Protein phosphorylation sites in brains of wild-type and K3 tauopathy mice treated with anti-Tau antibodies

K3 mice carry a transgene for human Tau (the 1N4R isoform with the K369I mutation) and develop Tau pathology resembling frontotemporal dementia. Transgenic mice received vehicle, the new pan-Tau antibody RNJ1 (which preferentially binds human Tau), HJ8.5 (the murine version of the clinically tested antibody tilavonemab), or both antibodies together, and were compared with vehicle-treated wild-type mice. Phosphopeptides were enriched from left brain hemispheres without cerebellum.

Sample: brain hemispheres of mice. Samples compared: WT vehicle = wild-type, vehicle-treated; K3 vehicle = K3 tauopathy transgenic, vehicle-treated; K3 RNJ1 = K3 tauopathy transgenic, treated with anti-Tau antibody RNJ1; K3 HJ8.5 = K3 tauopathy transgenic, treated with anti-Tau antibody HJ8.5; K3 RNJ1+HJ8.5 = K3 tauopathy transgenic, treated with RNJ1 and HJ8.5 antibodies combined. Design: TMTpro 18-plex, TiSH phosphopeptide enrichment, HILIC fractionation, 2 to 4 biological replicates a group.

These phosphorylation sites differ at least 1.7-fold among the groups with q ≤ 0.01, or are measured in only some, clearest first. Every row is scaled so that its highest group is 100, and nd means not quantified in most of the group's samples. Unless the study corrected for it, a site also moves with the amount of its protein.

- Microtubule-associated protein (Mapt S487) [P10637]; WT vehicle = 17, K3 vehicle = 85, K3 RNJ1 = 80, K3 HJ8.5 = 92, K3 RNJ1+HJ8.5 = 100
- Microtubule-associated protein (Mapt T509) [P10637]; WT vehicle = 18, K3 vehicle = 75, K3 RNJ1 = 76, K3 HJ8.5 = 88, K3 RNJ1+HJ8.5 = 100
- Microtubule-associated protein (Mapt S692) [P10637]; WT vehicle = 29, K3 vehicle = 94, K3 RNJ1 = 89, K3 HJ8.5 = 96, K3 RNJ1+HJ8.5 = 100
- Microtubule-associated protein (Mapt S704) [P10637]; WT vehicle = 26, K3 vehicle = 90, K3 RNJ1 = 83, K3 HJ8.5 = 97, K3 RNJ1+HJ8.5 = 100
- Microtubule-associated protein (Mapt T523) [P10637]; WT vehicle = 29, K3 vehicle = 90, K3 RNJ1 = 83, K3 HJ8.5 = 94, K3 RNJ1+HJ8.5 = 100
- Microtubule-associated protein (Mapt S490) [P10637]; WT vehicle = 30, K3 vehicle = 99, K3 RNJ1 = 96, K3 HJ8.5 = 94, K3 RNJ1+HJ8.5 = 100
- Microtubule-associated protein (Mapt S494) [P10637]; WT vehicle = 30, K3 vehicle = 96, K3 RNJ1 = 93, K3 HJ8.5 = 100, K3 RNJ1+HJ8.5 = 84
- Microtubule-associated protein (Mapt S705) [P10637]; WT vehicle = 28, K3 vehicle = 100, K3 RNJ1 = 94, K3 HJ8.5 = 98, K3 RNJ1+HJ8.5 = 97
- Microtubule-associated protein (Mapt S708) [P10637]; WT vehicle = 25, K3 vehicle = 100, K3 RNJ1 = 93, K3 HJ8.5 = 96, K3 RNJ1+HJ8.5 = 95
- Microtubule-associated protein (Mapt T504) [P10637]; WT vehicle = 28, K3 vehicle = 100, K3 RNJ1 = 93, K3 HJ8.5 = 90, K3 RNJ1+HJ8.5 = 87
- Microtubule-associated protein (Mapt S696) [P10637]; WT vehicle = 36, K3 vehicle = 97, K3 RNJ1 = 94, K3 HJ8.5 = 100, K3 RNJ1+HJ8.5 = 87
- Microtubule-associated protein (Mapt S688) [P10637]; WT vehicle = 35, K3 vehicle = 100, K3 RNJ1 = 93, K3 HJ8.5 = 99, K3 RNJ1+HJ8.5 = 97
- Microtubule-associated protein (Mapt S491) [P10637]; WT vehicle = 34, K3 vehicle = 99, K3 RNJ1 = 96, K3 HJ8.5 = 100, K3 RNJ1+HJ8.5 = 78
- Microtubule-associated protein (Mapt S701) [P10637]; WT vehicle = 30, K3 vehicle = 99, K3 RNJ1 = 91, K3 HJ8.5 = 95, K3 RNJ1+HJ8.5 = 100
- Microtubule-associated protein (Mapt T695) [P10637]; WT vehicle = 38, K3 vehicle = 100, K3 RNJ1 = 92, K3 HJ8.5 = 97, K3 RNJ1+HJ8.5 = 99
- Microtubule-associated protein (Mapt T497) [P10637]; WT vehicle = 39, K3 vehicle = 99, K3 RNJ1 = 100, K3 HJ8.5 = 90, K3 RNJ1+HJ8.5 = 98
- Microtubule-associated protein (Mapt S506) [P10637]; WT vehicle = 37, K3 vehicle = 100, K3 RNJ1 = 98, K3 HJ8.5 = 88, K3 RNJ1+HJ8.5 = 62
- Microtubule-associated protein (Mapt Y686) [P10637]; WT vehicle = 45, K3 vehicle = 100, K3 RNJ1 = 89, K3 HJ8.5 = 94, K3 RNJ1+HJ8.5 = 94
- Proline-rich transmembrane protein 2 (Prrt2 S100) [E9PUL5]; WT vehicle = 88, K3 vehicle = 83, K3 RNJ1 = 100, K3 HJ8.5 = 88, K3 RNJ1+HJ8.5 = 39
- Calnexin (Canx S56) [P35564]; WT vehicle = 38, K3 vehicle = 66, K3 RNJ1 = 72, K3 HJ8.5 = 85, K3 RNJ1+HJ8.5 = 100
- Microtubule-associated protein (Mapt S554) [P10637]; WT vehicle = 30, K3 vehicle = 100, K3 RNJ1 = 74, K3 HJ8.5 = 77, K3 RNJ1+HJ8.5 = 79
- 1-phosphatidylinositol 4,5-bisphosphate phosphodiesterase beta-1 (Plcb1 S1200) [Q9Z1B3]; WT vehicle = 100, K3 vehicle = 52, K3 RNJ1 = 56, K3 HJ8.5 = 49, K3 RNJ1+HJ8.5 = 49
- Dihydropyrimidinase-related protein 3 (Dpysl3 T514) [Q62188]; WT vehicle = 55, K3 vehicle = 96, K3 RNJ1 = 91, K3 HJ8.5 = 100, K3 RNJ1+HJ8.5 = 98
- Tubulin alpha-1A chain (Tuba1a T225) [P68369]; WT vehicle = 53, K3 vehicle = 94, K3 RNJ1 = 100, K3 HJ8.5 = 93, K3 RNJ1+HJ8.5 = 98
- Microtubule-associated protein (Mapt S483) [P10637]; WT vehicle = 44, K3 vehicle = 79, K3 RNJ1 = 73, K3 HJ8.5 = 84, K3 RNJ1+HJ8.5 = 100
- Multivesicular body subunit 12B (Mvb12b S222) [Q6KAU4]; WT vehicle = 89, K3 vehicle = 94, K3 RNJ1 = 88, K3 HJ8.5 = 100, K3 RNJ1+HJ8.5 = 41
- Microtubule-associated protein (Mapt S597) [P10637]; WT vehicle = 52, K3 vehicle = 94, K3 RNJ1 = 94, K3 HJ8.5 = 97, K3 RNJ1+HJ8.5 = 100
- 1-phosphatidylinositol 4,5-bisphosphate phosphodiesterase beta-1 (Plcb1 S477) [Q9Z1B3]; WT vehicle = 100, K3 vehicle = 59, K3 RNJ1 = 52, K3 HJ8.5 = 53, K3 RNJ1+HJ8.5 = 46
- Microtubule-associated protein 2 (Map2 S1791) [P20357]; WT vehicle = 96, K3 vehicle = 98, K3 RNJ1 = 100, K3 HJ8.5 = 97, K3 RNJ1+HJ8.5 = 56
- Dihydropyrimidinase-related protein 2 (Dpysl2 S570) [O08553]; WT vehicle = 50, K3 vehicle = 100, K3 RNJ1 = 87, K3 HJ8.5 = 92, K3 RNJ1+HJ8.5 = 95
- Tubulin beta-4B chain (Tubb4b S339) [P68372]; WT vehicle = 57, K3 vehicle = 91, K3 RNJ1 = 88, K3 HJ8.5 = 91, K3 RNJ1+HJ8.5 = 100
- Potassium/sodium hyperpolarization-activated cyclic nucleotide-gated channel 2 (Hcn2 S818) [O88703]; WT vehicle = 100, K3 vehicle = 87, K3 RNJ1 = 91, K3 HJ8.5 = 83, K3 RNJ1+HJ8.5 = 54
- C-Jun-amino-terminal kinase-interacting protein 3 (Mapk8ip3 T764) [J3QNR6]; WT vehicle = 55, K3 vehicle = 99, K3 RNJ1 = 89, K3 HJ8.5 = 100, K3 RNJ1+HJ8.5 = 96
- 1-phosphatidylinositol 4,5-bisphosphate phosphodiesterase beta-1 (Plcb1 S582) [Q9Z1B3]; WT vehicle = 100, K3 vehicle = 57, K3 RNJ1 = 68, K3 HJ8.5 = 58, K3 RNJ1+HJ8.5 = 58

Most of the sites that vary belong to Tau and are roughly two- to five-fold lower in wild-type brain than in any transgenic group; the site numbers follow mouse Tau, but peptides shared with the human transgene probably contribute, so these signals track the extra Tau protein as well as its phosphorylation. The antibody-treated groups stay close to vehicle-treated K3 mice at these Tau sites. Two Plcb1 sites, S477 and S1200, run about twice as high in wild-type brain as in all transgenic groups.